## Metabolites in conditioned medium of Arabidopsis T87 suspension cells after elf26 or mock treatment

Arabidopsis T87 suspension cells were exposed to elf26, a peptide from bacterial elongation factor Tu that triggers pattern-triggered immunity through the EFR receptor, or to a DMSO mock treatment for six hours. The cells were then moved into fresh medium for one hour, and that conditioned medium (exudate) was filtered free of cells and profiled by GC-TOF mass spectrometry. A third set of mock cells went straight into exudate collection with no pre-treatment period, giving a zero-hour baseline. The study asks how defence activation changes what cells release into or take up from their surroundings, since such exudates can suppress virulence gene expression and growth of Pseudomonas syringae.

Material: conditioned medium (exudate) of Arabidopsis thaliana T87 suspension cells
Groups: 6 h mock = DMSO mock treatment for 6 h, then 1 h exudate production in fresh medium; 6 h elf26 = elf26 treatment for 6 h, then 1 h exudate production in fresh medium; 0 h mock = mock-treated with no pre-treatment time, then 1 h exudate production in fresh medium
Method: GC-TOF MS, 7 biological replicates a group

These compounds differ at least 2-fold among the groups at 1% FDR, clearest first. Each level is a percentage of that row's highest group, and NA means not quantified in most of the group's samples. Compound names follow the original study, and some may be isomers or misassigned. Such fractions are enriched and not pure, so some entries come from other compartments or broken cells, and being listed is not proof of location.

| Compound | 6 h mock | 6 h elf26 | 0 h mock |
| --- | --- | --- | --- |
| 4-Aminobutyric acid | 100 | 14 | 15 |
| Glucose | 19 | 100 | 14 |
| 2-Pyrrolidinone | 100 | 18 | 28 |
| Glycerol 3-galactoside | 97 | 33 | 100 |
| Malic acid | 100 | 87 | 31 |
| Citric acid | 100 | 37 | 87 |

4-Aminobutyric acid (GABA) and 2-pyrrolidinone vary together, both peaking in the six-hour mock exudate. 2-Pyrrolidinone is the lactam of GABA and can form from it during derivatization, so the two may reflect a single underlying signal. Because the medium itself contains sugars and other nutrients, levels in the exudate reflect cellular uptake as well as release; glucose, for instance, is highest after elf26 treatment.